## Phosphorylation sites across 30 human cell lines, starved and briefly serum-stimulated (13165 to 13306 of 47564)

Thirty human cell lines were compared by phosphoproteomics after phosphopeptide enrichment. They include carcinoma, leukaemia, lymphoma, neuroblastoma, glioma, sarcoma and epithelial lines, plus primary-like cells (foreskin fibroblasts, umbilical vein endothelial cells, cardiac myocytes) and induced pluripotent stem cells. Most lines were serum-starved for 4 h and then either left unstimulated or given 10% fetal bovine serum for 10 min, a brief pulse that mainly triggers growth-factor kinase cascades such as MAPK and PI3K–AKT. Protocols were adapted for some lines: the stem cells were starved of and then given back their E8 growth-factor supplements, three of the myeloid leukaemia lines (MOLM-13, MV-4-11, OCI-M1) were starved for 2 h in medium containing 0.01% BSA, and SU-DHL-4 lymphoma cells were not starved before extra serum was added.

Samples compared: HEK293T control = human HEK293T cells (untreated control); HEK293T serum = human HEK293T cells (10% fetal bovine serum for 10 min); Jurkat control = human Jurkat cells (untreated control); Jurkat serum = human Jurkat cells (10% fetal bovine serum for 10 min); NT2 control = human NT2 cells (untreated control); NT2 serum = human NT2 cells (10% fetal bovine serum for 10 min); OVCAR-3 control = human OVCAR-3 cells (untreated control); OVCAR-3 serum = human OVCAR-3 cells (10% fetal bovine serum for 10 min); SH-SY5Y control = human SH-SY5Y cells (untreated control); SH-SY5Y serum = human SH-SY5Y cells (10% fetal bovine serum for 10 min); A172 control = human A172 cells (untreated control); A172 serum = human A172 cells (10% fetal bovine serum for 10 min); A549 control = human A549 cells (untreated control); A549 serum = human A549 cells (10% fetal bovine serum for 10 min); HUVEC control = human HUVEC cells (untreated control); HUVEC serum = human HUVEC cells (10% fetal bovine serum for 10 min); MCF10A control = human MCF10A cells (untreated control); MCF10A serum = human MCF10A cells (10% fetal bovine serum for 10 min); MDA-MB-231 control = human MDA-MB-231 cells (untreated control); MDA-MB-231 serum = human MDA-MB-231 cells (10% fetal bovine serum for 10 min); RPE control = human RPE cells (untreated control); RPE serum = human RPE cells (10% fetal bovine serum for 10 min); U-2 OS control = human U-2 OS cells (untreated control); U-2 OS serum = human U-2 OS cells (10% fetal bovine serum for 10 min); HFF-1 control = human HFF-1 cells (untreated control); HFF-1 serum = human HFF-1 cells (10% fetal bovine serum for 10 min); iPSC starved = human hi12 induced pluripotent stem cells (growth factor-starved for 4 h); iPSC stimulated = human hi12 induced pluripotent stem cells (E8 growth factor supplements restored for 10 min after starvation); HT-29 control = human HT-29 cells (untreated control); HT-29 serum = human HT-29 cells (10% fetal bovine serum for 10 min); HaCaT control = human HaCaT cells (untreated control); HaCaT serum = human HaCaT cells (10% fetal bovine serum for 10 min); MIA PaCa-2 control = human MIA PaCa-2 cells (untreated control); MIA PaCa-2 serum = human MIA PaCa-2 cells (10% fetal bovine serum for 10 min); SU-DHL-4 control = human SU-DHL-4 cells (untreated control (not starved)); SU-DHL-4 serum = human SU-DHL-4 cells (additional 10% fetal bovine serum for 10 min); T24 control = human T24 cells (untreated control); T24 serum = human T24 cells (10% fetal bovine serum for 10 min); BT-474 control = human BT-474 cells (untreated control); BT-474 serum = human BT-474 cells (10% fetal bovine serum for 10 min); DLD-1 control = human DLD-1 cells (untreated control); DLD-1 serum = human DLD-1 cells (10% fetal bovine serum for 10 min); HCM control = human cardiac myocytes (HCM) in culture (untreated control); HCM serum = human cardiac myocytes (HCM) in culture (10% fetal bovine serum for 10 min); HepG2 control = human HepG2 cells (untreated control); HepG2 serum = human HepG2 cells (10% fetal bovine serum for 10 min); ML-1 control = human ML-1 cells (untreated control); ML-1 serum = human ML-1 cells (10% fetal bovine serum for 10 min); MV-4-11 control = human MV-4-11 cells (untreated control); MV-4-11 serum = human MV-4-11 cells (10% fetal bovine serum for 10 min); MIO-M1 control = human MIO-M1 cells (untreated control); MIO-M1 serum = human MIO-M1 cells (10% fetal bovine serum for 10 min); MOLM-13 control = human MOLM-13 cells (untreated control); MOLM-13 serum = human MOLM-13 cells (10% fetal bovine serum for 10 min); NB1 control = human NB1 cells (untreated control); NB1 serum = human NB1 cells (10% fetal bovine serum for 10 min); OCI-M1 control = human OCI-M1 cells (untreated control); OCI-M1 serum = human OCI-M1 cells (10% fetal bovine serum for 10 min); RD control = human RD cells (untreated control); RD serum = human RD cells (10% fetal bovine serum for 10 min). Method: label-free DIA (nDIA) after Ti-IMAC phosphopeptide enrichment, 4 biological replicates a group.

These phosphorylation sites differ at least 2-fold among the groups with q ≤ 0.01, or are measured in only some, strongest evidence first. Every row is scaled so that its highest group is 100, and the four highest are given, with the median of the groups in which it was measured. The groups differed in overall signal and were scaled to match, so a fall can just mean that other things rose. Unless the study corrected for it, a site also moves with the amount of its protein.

gene,site,accession,description,levels
IQCB1,S369,Q15051,IQ calmodulin-binding motif-containing protein 1,"MV-4-11 serum (100), MV-4-11 control (83), SU-DHL-4 serum (59), SU-DHL-4 control (57), median of 52 (8)"
TSHZ3,S463,Q63HK5,Teashirt homolog 3,"iPSC starved (100), iPSC stimulated (93), A172 control (72), RD control (70), median of 28 (38)"
SRRM1,T581 and/or S583,Q8IYB3,Serine/arginine repetitive matrix protein 1,"HaCaT control (100), Jurkat control (96), HEK293T control (83), MIA PaCa-2 serum (72), median of 60 (15)"
NEK1,S874,Q96PY6,Serine/threonine-protein kinase Nek1,"HCM serum (100), HCM control (68), Jurkat serum (54), NB1 serum (53), median of 58 (10)"
GRAMD1A,T277,Q96CP6,Protein Aster-A,"A549 control (100), A549 serum (90), iPSC stimulated (62), OCI-M1 control (59), median of 42 (22)"
BLOC1S1,S22,P78537,Biogenesis of lysosome-related organelles complex 1 subunit 1,"MV-4-11 serum (100), MV-4-11 control (88), SU-DHL-4 control (84), NB1 control (79), median of 60 (28)"
SEC16A,S2295,O15027,Protein transport protein Sec16A,"RD control (100), HCM control (90), RD serum (79), HCM serum (58), median of 46 (20)"
CHGA,S402,P10645,Chromogranin-A,"NB1 control (100), NB1 serum (99), iPSC stimulated (<1), SH-SY5Y control (<1), median of 8 (<1)"
TMEM169,S20,Q96HH4,Transmembrane protein 169,"ML-1 serum (100), NB1 serum (95), ML-1 control (75), NB1 control (62), median of 26 (11)"
CDC42SE1,S74,Q9NRR8,CDC42 small effector protein 1,"OVCAR-3 serum (100), OVCAR-3 control (89), HUVEC control (55), A172 serum (47), median of 32 (15)"
PRAG1,S826,Q86YV5,Inactive tyrosine-protein kinase PRAG1,"HFF-1 serum (100), HUVEC serum (80), MCF10A serum (68), DLD-1 serum (67), median of 58 (30)"
ARHGAP19,S386,Q14CB8,Rho GTPase-activating protein 19,"Jurkat serum (100), iPSC stimulated (65), MOLM-13 control (58), iPSC starved (58), median of 30 (18)"
AKIRIN2,S18,Q53H80,Akirin-2,"HEK293T control (100), iPSC starved (80), MDA-MB-231 control (62), HEK293T serum (59), median of 42 (7)"
SLX4IP,S271,Q5VYV7,Protein SLX4IP,"MV-4-11 control (100), MV-4-11 serum (70), T24 control (32), MOLM-13 control (27), median of 26 (7)"
POM121C,S246,A8CG34,Nuclear envelope pore membrane protein POM 121C,"MIO-M1 serum (100), MIO-M1 control (80), Jurkat serum (45), HT-29 serum (40), median of 58 (17)"
ZNF184,S199,Q99676,Zinc finger protein 184,"Jurkat serum (100), Jurkat control (93), OCI-M1 control (34), SU-DHL-4 serum (32), median of 44 (10)"
TNRC18,S1033,O15417,Trinucleotide repeat-containing gene 18 protein,"HT-29 serum (100), HaCaT control (95), A549 control (88), HEK293T control (75), median of 34 (48)"
UPF3A,S341,Q9H1J1,Regulator of nonsense transcripts 3A,"SU-DHL-4 serum (100), HFF-1 control (92), SU-DHL-4 control (90), U-2 OS serum (89), median of 60 (38)"
FXYD3,T76,Q14802,FXYD domain-containing ion transport regulator 3,"HaCaT control (100), HaCaT serum (96), BT-474 serum (91), BT-474 control (90), median of 12 (80)"
PWWP2B,S60,Q6NUJ5,PWWP domain-containing protein 2B,"HaCaT control (100), MOLM-13 serum (87), MOLM-13 control (87), OCI-M1 control (84), median of 58 (32)"
HDAC5,S671,Q9UQL6,Histone deacetylase 5,"MV-4-11 control (100), MV-4-11 serum (98), NB1 control (97), MOLM-13 serum (74), median of 38 (12)"
KIAA0586,S818,Q9BVV6,Protein TALPID3,"RD serum (100), RD control (97), U-2 OS serum (39), MDA-MB-231 serum (37), median of 20 (13)"
PRR12,S1077,Q9ULL5,Proline-rich protein 12,"HEK293T control (100), HT-29 control (94), HEK293T serum (94), MIO-M1 serum (93), median of 54 (34)"
DOCK7,S1383,Q96N67,Dedicator of cytokinesis protein 7,"HFF-1 serum (100), HCM serum (91), RPE serum (71), MIO-M1 serum (65), median of 58 (20)"
SH3BP1,S544,Q9Y3L3,SH3 domain-binding protein 1,"HaCaT control (100), SU-DHL-4 control (83), MV-4-11 control (76), HaCaT serum (71), median of 58 (11)"
RALGAPA2,S696,Q2PPJ7,Ral GTPase-activating protein subunit alpha-2,"ML-1 serum (100), MCF10A serum (94), ML-1 control (78), HUVEC serum (75), median of 60 (28)"
TAOK2,S827,Q9UL54,Serine/threonine-protein kinase TAO2,"HFF-1 serum (100), BT-474 serum (76), OCI-M1 serum (57), HCM serum (57), median of 60 (15)"
ESYT2,S693,A0FGR8,Extended synaptotagmin-2,"Jurkat control (100), Jurkat serum (88), MOLM-13 serum (38), MOLM-13 control (36), median of 60 (9)"
ZDHHC5,T659,Q9C0B5,Palmitoyltransferase ZDHHC5,"HFF-1 serum (100), HCM serum (51), MCF10A serum (38), DLD-1 serum (38), median of 54 (11)"
EIF3A,S1188,Q14152,Eukaryotic translation initiation factor 3 subunit A,"OVCAR-3 control (100), OVCAR-3 serum (79), SH-SY5Y serum (74), NB1 serum (65), median of 60 (30)"
RANBP2,S3207,P49792,E3 SUMO-protein ligase RanBP2,"HepG2 control (100), iPSC starved (97), SU-DHL-4 control (93), OCI-M1 control (92), median of 60 (43)"
IRF2BP1,S125,Q8IU81,Interferon regulatory factor 2-binding protein 1,"HepG2 control (100), BT-474 control (93), HepG2 serum (90), BT-474 serum (80), median of 58 (19)"
TEPSIN,S356,Q96N21,AP-4 complex accessory subunit Tepsin,"MIO-M1 serum (100), MIO-M1 control (94), HepG2 serum (81), HepG2 control (75), median of 60 (30)"
AHNAK2,S3161,Q8IVF2,Protein AHNAK2,"HFF-1 control (100), HaCaT control (90), MIA PaCa-2 control (70), RPE control (60), median of 18 (9)"
PPP1R13L,S292,Q8WUF5,RelA-associated inhibitor,"HT-29 control (100), HT-29 serum (49), HaCaT control (41), HaCaT serum (18), median of 18 (2)"
PLEKHA5,S120,Q9HAU0,Pleckstrin homology domain-containing family A member 5,"HFF-1 serum (100), iPSC starved (85), iPSC stimulated (83), ML-1 serum (70), median of 26 (30)"
MPZL1,S208,O95297,Myelin protein zero-like protein 1,"HCM control (100), ML-1 control (55), MIO-M1 serum (53), HCM serum (52), median of 28 (15)"
BLOC1S4,T165,Q9NUP1,Biogenesis of lysosome-related organelles complex 1 subunit 4,"MIO-M1 control (100), HepG2 control (81), HCM control (81), MIO-M1 serum (79), median of 58 (10)"
HBP1,S402,O60381,HMG box-containing protein 1,"HCM serum (100), HaCaT control (77), SU-DHL-4 control (60), HT-29 serum (56), median of 54 (11)"
PALM,S189,O75781,Paralemmin-1,"A172 serum (100), A172 control (77), OVCAR-3 serum (64), OVCAR-3 control (46), median of 20 (6)"
SFPQ,T226,P23246,"Splicing factor, proline- and glutamine-rich","OCI-M1 control (100), T24 control (96), SH-SY5Y control (88), OCI-M1 serum (84), median of 50 (42)"
NUP153,T388,P49790,Nuclear pore complex protein Nup153,"RPE serum (100), DLD-1 serum (97), OCI-M1 serum (96), HFF-1 serum (93), median of 60 (36)"
MAP3K20,S727,Q9NYL2,Mitogen-activated protein kinase kinase kinase 20,"A549 control (100), A549 serum (96), T24 control (86), MCF10A control (82), median of 60 (39)"
C2CD2,T445,Q9Y426,C2 domain-containing protein 2,"HCM serum (100), BT-474 serum (43), HCM control (32), BT-474 control (29), median of 32 (6)"
BUB1,S402,O43683,Mitotic checkpoint serine/threonine-protein kinase BUB1,"HEK293T control (100), HEK293T serum (91), NT2 control (56), iPSC stimulated (54), median of 38 (12)"
SRCAP,S568,Q6ZRS2,Helicase SRCAP,"OCI-M1 control (100), MOLM-13 control (91), MOLM-13 serum (88), OCI-M1 serum (87), median of 52 (33)"
ANAPC7,T92,Q9UJX3,Anaphase-promoting complex subunit 7,"OCI-M1 control (100), OCI-M1 serum (95), Jurkat serum (87), Jurkat control (83), median of 36 (20)"
NEK1,S428,Q96PY6,Serine/threonine-protein kinase Nek1,"SH-SY5Y serum (100), SH-SY5Y control (97), HCM control (96), HEK293T control (89), median of 54 (23)"
PPP2R5D,S90,Q14738,Serine/threonine-protein phosphatase 2A 56 kDa regulatory subunit delta isoform,"T24 control (100), T24 serum (90), SH-SY5Y control (53), SH-SY5Y serum (41), median of 52 (14)"
EEIG1,S251,Q5T9C2,Early estrogen-induced gene 1 protein,"HaCaT serum (100), BT-474 serum (87), HaCaT control (78), BT-474 control (74), median of 60 (16)"
RASSF8,S105,Q8NHQ8,Ras association domain-containing protein 8,"T24 control (100), HCM serum (98), ML-1 control (85), HCM control (82), median of 42 (12)"
CDCA7L,S162,Q96GN5,Cell division cycle-associated 7-like protein,"Jurkat control (100), Jurkat serum (80), NT2 control (74), NT2 serum (65), median of 26 (9)"
PGRMC2,S104,O15173,Membrane-associated progesterone receptor component 2,"HepG2 serum (100), HepG2 control (91), HUVEC control (70), Jurkat serum (70), median of 60 (17)"
RUSC2,S1415,Q8N2Y8,AP-4 complex accessory subunit RUSC2,"RPE control (100), RPE serum (66), HCM control (63), NB1 control (54), median of 30 (20)"
ATRX,S925,P46100,Transcriptional regulator ATRX,"HFF-1 control (100), iPSC starved (98), iPSC stimulated (94), T24 control (91), median of 56 (10)"
NUP42,S347,O15504,Nucleoporin NUP42,"HEK293T serum (100), HEK293T control (86), T24 control (84), NT2 control (74), median of 60 (44)"
ZKSCAN4,S44,Q969J2,Zinc finger protein with KRAB and SCAN domains 4,"SH-SY5Y control (100), SH-SY5Y serum (98), SU-DHL-4 control (84), SU-DHL-4 serum (79), median of 44 (14)"
ALDH3A2,S293,P51648,Aldehyde dehydrogenase family 3 member A2,"HepG2 serum (100), HepG2 control (100), MCF10A serum (56), MCF10A control (48), median of 50 (6)"
PI4KA,S256,P42356,Phosphatidylinositol 4-kinase alpha,"HFF-1 serum (100), RPE serum (66), MV-4-11 serum (54), ML-1 serum (40), median of 44 (5)"
HNRNPU,T582,Q00839,Heterogeneous nuclear ribonucleoprotein U,"SH-SY5Y control (100), MV-4-11 control (88), SH-SY5Y serum (82), HEK293T serum (81), median of 54 (22)"
GRWD1,T10,Q9BQ67,Glutamate-rich WD repeat-containing protein 1,"MOLM-13 control (100), MIO-M1 serum (91), MOLM-13 serum (87), MV-4-11 control (87), median of 60 (16)"
SOX6,S399,P35712,Transcription factor SOX-6,"RD control (100), RD serum (68), HepG2 control (49), HepG2 serum (43), median of 16 (13)"
CAMTA2,S472,O94983,Calmodulin-binding transcription activator 2,"MDA-MB-231 control (100), OCI-M1 serum (58), MDA-MB-231 serum (48), OCI-M1 control (40), median of 46 (6)"
BCLAF1,T257,Q9NYF8,Bcl-2-associated transcription factor 1,"Jurkat control (100), Jurkat serum (81), SU-DHL-4 control (78), SU-DHL-4 serum (71), median of 58 (22)"
MKI67,S827,P46013,Proliferation marker protein Ki-67,"Jurkat control (100), DLD-1 control (99), HaCaT control (96), SU-DHL-4 control (88), median of 52 (33)"
ACTN2,S355,P35609,Alpha-actinin-2,"A549 control (100), A549 serum (87), iPSC stimulated (71), HUVEC control (71), median of 22 (21)"
AURKC,T198,Q9UQB9,Aurora kinase C,"iPSC starved (100), RD serum (79), RD control (72), DLD-1 control (71), median of 44 (25)"
PATL1,S120,Q86TB9,Protein PAT1 homolog 1,"HCM serum (100), HFF-1 serum (80), A172 serum (80), HUVEC serum (66), median of 58 (22)"
CIC,S1082,Q96RK0,Protein capicua homolog,"MIO-M1 serum (100), RPE serum (88), ML-1 serum (86), ML-1 control (78), median of 60 (44)"
HAUS8,S311,Q9BT25,HAUS augmin-like complex subunit 8,"SU-DHL-4 control (100), SU-DHL-4 serum (96), A172 serum (39), A172 control (36), median of 50 (8)"
PTPN13,S89,Q12923,Tyrosine-protein phosphatase non-receptor type 13,"MCF10A serum (100), MCF10A control (91), HFF-1 serum (76), HaCaT serum (71), median of 26 (12)"
HECW1,S874,Q76N89,E3 ubiquitin-protein ligase HECW1,"HFF-1 serum (100), HFF-1 control (88), A172 serum (64), iPSC stimulated (61), median of 20 (8)"
RBM28,S397,Q9NW13,RNA-binding protein 28,"HepG2 serum (100), Jurkat serum (97), HepG2 control (87), Jurkat control (84), median of 50 (17)"
ARHGAP21,S616,Q5T5U3,Rho GTPase-activating protein 21,"HFF-1 control (100), A549 control (57), T24 control (52), NB1 control (51), median of 52 (13)"
SVIL,S1088,O95425,Supervillin,"HCM control (100), HCM serum (81), HaCaT serum (7), HaCaT control (5), median of 10 (3)"
PAK1,T212,Q13153,Serine/threonine-protein kinase PAK 1,"OVCAR-3 serum (100), HT-29 serum (97), HFF-1 serum (87), DLD-1 serum (81), median of 58 (26)"
PATZ1,S282,Q9HBE1,"POZ-, AT hook-, and zinc finger-containing protein 1","iPSC starved (100), iPSC stimulated (96), HEK293T control (73), BT-474 control (69), median of 60 (20)"
KMT2D,T1911,O14686,Histone-lysine N-methyltransferase 2D,"MV-4-11 serum (100), OCI-M1 control (97), MV-4-11 control (92), OCI-M1 serum (85), median of 58 (19)"
DDX10,S831,Q13206,Probable ATP-dependent RNA helicase DDX10,"MIA PaCa-2 serum (100), U-2 OS serum (87), HCM serum (82), T24 serum (78), median of 60 (21)"
ARHGAP12,S423,Q8IWW6,Rho GTPase-activating protein 12,"HFF-1 serum (100), HFF-1 control (69), HepG2 serum (53), MIA PaCa-2 serum (46), median of 52 (17)"
TJP1,T589,Q07157,Tight junction protein 1,"HFF-1 control (100), HFF-1 serum (80), HCM serum (80), HUVEC serum (75), median of 34 (18)"
DAB2IP,T790,Q5VWQ8,Disabled homolog 2-interacting protein,"HepG2 control (100), HaCaT control (95), HaCaT serum (91), HepG2 serum (89), median of 40 (25)"
TNRC18,S2543,O15417,Trinucleotide repeat-containing gene 18 protein,"HFF-1 serum (100), HFF-1 control (99), HepG2 serum (91), RPE serum (86), median of 56 (38)"
PPP1R18,S175,Q6NYC8,Phostensin,"T24 serum (100), Jurkat serum (95), RD serum (94), MDA-MB-231 control (93), median of 54 (28)"
PKN2,S21,Q16513,Serine/threonine-protein kinase N2,"MCF10A serum (100), ML-1 serum (96), HCM serum (89), HFF-1 serum (87), median of 56 (19)"
EPN1,S435,Q9Y6I3,Epsin-1,"HFF-1 serum (100), HCM control (65), MIA PaCa-2 serum (63), HCM serum (62), median of 60 (19)"
RAB11FIP4,T257,Q86YS3,Rab11 family-interacting protein 4,"OVCAR-3 control (100), OVCAR-3 serum (83), iPSC starved (70), iPSC stimulated (58), median of 24 (17)"
PSIP1,S206,O75475,PC4 and SFRS1-interacting protein,"SH-SY5Y serum (100), OVCAR-3 serum (91), U-2 OS serum (78), T24 serum (76), median of 34 (32)"
DOCK7,S452,Q96N67,Dedicator of cytokinesis protein 7,"HFF-1 serum (100), RPE serum (85), HCM serum (73), MIO-M1 serum (64), median of 60 (18)"
ZC3H11A,T321,O75152,Zinc finger CCCH domain-containing protein 11A,"NT2 control (100), NT2 serum (70), DLD-1 control (66), NB1 control (64), median of 56 (20)"
NFATC1,S765,O95644,"Nuclear factor of activated T-cells, cytoplasmic 1","SU-DHL-4 control (100), SU-DHL-4 serum (88), MIO-M1 control (50), A172 control (33), median of 42 (12)"
NTHL1,S63,P78549,Endonuclease III-like protein 1,"HaCaT control (100), HEK293T control (97), A549 control (92), HaCaT serum (90), median of 50 (27)"
SPTAN1,S2072,Q13813,"Spectrin alpha chain, non-erythrocytic 1","HCM control (100), HCM serum (83), DLD-1 control (16), RD serum (13), median of 26 (5)"
ENDOV,S261,Q8N8Q3,Endonuclease V,"T24 serum (100), HEK293T control (51), OVCAR-3 control (47), A172 control (42), median of 38 (17)"
ZNF286A,S19,Q9HBT8,Zinc finger protein 286A,"SH-SY5Y control (100), SH-SY5Y serum (98), iPSC stimulated (76), iPSC starved (76), median of 60 (20)"
MAP7D1,S368,Q3KQU3,MAP7 domain-containing protein 1,"Jurkat control (100), Jurkat serum (93), RD control (68), MIO-M1 control (57), median of 42 (11)"
PPRC1,S1413,Q5VV67,Peroxisome proliferator-activated receptor gamma coactivator-related protein 1,"Jurkat control (100), Jurkat serum (93), iPSC starved (69), HEK293T control (68), median of 54 (25)"
AFAP1,S665,Q8N556,Actin filament-associated protein 1,"OVCAR-3 serum (100), HFF-1 control (69), T24 serum (67), MIO-M1 control (55), median of 28 (13)"
UBR4,S2912,Q5T4S7,E3 ubiquitin-protein ligase UBR4,"ML-1 serum (100), ML-1 control (71), MDA-MB-231 serum (61), SH-SY5Y serum (56), median of 50 (25)"
ZEB2,S360,O60315,Zinc finger E-box-binding homeobox 2,"MV-4-11 serum (100), MV-4-11 control (84), MOLM-13 serum (74), OCI-M1 serum (69), median of 10 (49)"
ZC3H7A,S200,Q8IWR0,Zinc finger CCCH domain-containing protein 7A,"Jurkat serum (100), OCI-M1 serum (47), OCI-M1 control (41), MOLM-13 serum (37), median of 28 (6)"
NASP,S706,P49321,Nuclear autoantigenic sperm protein,"SU-DHL-4 control (100), SU-DHL-4 serum (78), NT2 serum (39), SH-SY5Y serum (36), median of 36 (13)"
WNK1,S2372,Q9H4A3,Serine/threonine-protein kinase WNK1,"MIO-M1 serum (100), ML-1 serum (68), HFF-1 serum (64), MIA PaCa-2 serum (58), median of 60 (14)"
FRMD5,T466,Q7Z6J6,FERM domain-containing protein 5,"U-2 OS serum (100), OVCAR-3 serum (51), MIO-M1 serum (51), HUVEC serum (35), median of 20 (12)"
PBK,T9,Q96KB5,Lymphokine-activated killer T-cell-originated protein kinase,"T24 control (100), U-2 OS control (98), OVCAR-3 control (83), DLD-1 control (83), median of 52 (38)"
NCAPH2,S208,Q6IBW4,Condensin-2 complex subunit H2,"HEK293T serum (100), SH-SY5Y control (85), HEK293T control (83), SH-SY5Y serum (75), median of 60 (28)"
HDAC1,S346,Q13547,Histone deacetylase 1,"SU-DHL-4 control (100), SU-DHL-4 serum (89), MOLM-13 serum (57), MV-4-11 serum (46), median of 36 (9)"
CCNK,S324,O75909,Cyclin-K,"SU-DHL-4 control (100), SU-DHL-4 serum (81), HepG2 control (78), HaCaT control (77), median of 60 (15)"
DPH7,S353,Q9BTV6,Diphthine methyltransferase,"Jurkat control (100), MOLM-13 control (89), Jurkat serum (85), T24 control (64), median of 34 (14)"
COBLL1,S821,Q53SF7,Cordon-bleu protein-like 1,"MCF10A serum (100), HaCaT serum (94), HaCaT control (93), MCF10A control (91), median of 48 (11)"
PRDM2,S739,Q13029,PR domain zinc finger protein 2,"SU-DHL-4 control (100), SU-DHL-4 serum (87), OVCAR-3 control (86), RD control (67), median of 60 (28)"
BCAR1,S134,P56945,Breast cancer anti-estrogen resistance protein 1,"iPSC starved (100), iPSC stimulated (72), T24 serum (72), OVCAR-3 control (72), median of 34 (26)"
RANBP9,S487,Q96S59,Ran-binding protein 9,"MOLM-13 control (100), MOLM-13 serum (100), MV-4-11 serum (64), MV-4-11 control (61), median of 52 (13)"
PTK2,S29,Q05397,Focal adhesion kinase 1,"MDA-MB-231 control (100), MDA-MB-231 serum (89), A549 serum (80), A549 control (79), median of 60 (20)"
ESCO2,S75,Q56NI9,N-acetyltransferase ESCO2,"SU-DHL-4 control (100), SU-DHL-4 serum (91), MOLM-13 control (87), A549 control (87), median of 56 (46)"
RAB5C,S124,P51148,Ras-related protein Rab-5C,"HepG2 control (100), HepG2 serum (89), NB1 serum (72), NB1 control (70), median of 60 (38)"
PPFIA2,S594,O75334,Liprin-alpha-2,"NB1 serum (100), NB1 control (68), RPE control (44), HCM serum (38), median of 16 (13)"
MDC1,S598,Q14676,Mediator of DNA damage checkpoint protein 1,"U-2 OS control (100), U-2 OS serum (96), DLD-1 serum (94), RD serum (90), median of 56 (17)"
PAG1,S295,Q9NWQ8,Phosphoprotein associated with glycosphingolipid-enriched microdomains 1,"SU-DHL-4 serum (100), RD serum (98), SU-DHL-4 control (77), RD control (76), median of 24 (9)"
CCDC124,S194,Q96CT7,Coiled-coil domain-containing protein 124,"NT2 control (100), OVCAR-3 serum (79), HEK293T serum (77), NT2 serum (75), median of 16 (42)"
ANKRD12,S630,Q6UB98,Ankyrin repeat domain-containing protein 12,"BT-474 control (100), BT-474 serum (98), U-2 OS serum (80), Jurkat control (79), median of 46 (22)"
RABL6,S454,Q3YEC7,Rab-like protein 6,"SU-DHL-4 control (100), SU-DHL-4 serum (94), MIA PaCa-2 control (74), MIA PaCa-2 serum (64), median of 46 (21)"
KATNIP,S691,O60303,Katanin-interacting protein,"MCF10A control (100), RPE serum (95), ML-1 serum (94), MCF10A serum (90), median of 58 (18)"
GIPC1,T238,O14908,PDZ domain-containing protein GIPC1,"MDA-MB-231 serum (100), MDA-MB-231 control (87), HCM serum (79), HFF-1 control (74), median of 50 (19)"
GIPC1,T242,O14908,PDZ domain-containing protein GIPC1,"MDA-MB-231 serum (100), MDA-MB-231 control (87), HCM serum (79), HFF-1 control (74), median of 50 (19)"
ARID5B,S688,Q14865,AT-rich interactive domain-containing protein 5B,"HFF-1 serum (100), HFF-1 control (39), SU-DHL-4 control (36), HaCaT control (35), median of 46 (12)"
SETD1B,T450,Q9UPS6,Histone-lysine N-methyltransferase SETD1B,"MV-4-11 control (100), MV-4-11 serum (98), BT-474 serum (91), BT-474 control (81), median of 58 (16)"
GTSE1,T465,Q9NYZ3,G2 and S phase-expressed protein 1,"DLD-1 serum (100), T24 control (84), NB1 control (77), ML-1 serum (73), median of 30 (52)"
MDM1,T103,Q8TC05,Nuclear protein MDM1,"HEK293T control (100), SH-SY5Y serum (97), SH-SY5Y control (91), OCI-M1 control (61), median of 20 (40)"
GAPVD1,T390,Q14C86,GTPase-activating protein and VPS9 domain-containing protein 1,"OCI-M1 control (100), OCI-M1 serum (82), MV-4-11 serum (69), MOLM-13 control (66), median of 60 (21)"
TPM4,S6,P67936,Tropomyosin alpha-4 chain,"HCM control (100), HCM serum (83), HFF-1 serum (75), HFF-1 control (67), median of 50 (8)"
LNPK,S182,Q9C0E8,Endoplasmic reticulum junction formation protein lunapark,"ML-1 serum (100), ML-1 control (66), T24 serum (47), BT-474 serum (45), median of 50 (15)"
IRS1,S995,P35568,Insulin receptor substrate 1,"RD control (100), HCM control (84), HCM serum (79), RD serum (66), median of 22 (4)"
AFAP1L2,Y413,Q8N4X5,Actin filament-associated protein 1-like 2,"ML-1 control (100), ML-1 serum (98), HaCaT control (80), HaCaT serum (69), median of 22 (23)"
LIG1,T233,P18858,DNA ligase 1,"DLD-1 control (100), iPSC starved (97), iPSC stimulated (93), DLD-1 serum (91), median of 56 (33)"
THRAP3,T954,Q9Y2W1,Thyroid hormone receptor-associated protein 3,"SU-DHL-4 serum (100), SU-DHL-4 control (84), T24 serum (75), Jurkat control (67), median of 20 (31)"
ATG16L1,S269,Q676U5,Autophagy-related protein 16-1,"MCF10A serum (100), RPE serum (91), MCF10A control (91), HFF-1 serum (90), median of 60 (15)"
TRIOBP,S1949,Q9H2D6,TRIO and F-actin-binding protein,"HUVEC control (100), HUVEC serum (93), HFF-1 control (68), RPE control (67), median of 16 (25)"
MSH6,S309,P52701,DNA mismatch repair protein Msh6,"SU-DHL-4 control (100), SU-DHL-4 serum (72), U-2 OS control (49), NT2 control (48), median of 48 (9)"
CCPG1,S186,Q9ULG6,Cell cycle progression protein 1,"ML-1 serum (100), ML-1 control (96), HCM serum (86), HCM control (69), median of 56 (17)"
CHLSN,S23,Q9BRJ6,Protein cholesin,"T24 control (100), Jurkat control (85), BT-474 serum (85), MOLM-13 serum (83), median of 58 (26)"
FOXM1,S508,Q08050,Forkhead box protein M1,"MDA-MB-231 control (100), NT2 control (91), NT2 serum (89), NB1 control (68), median of 52 (27)"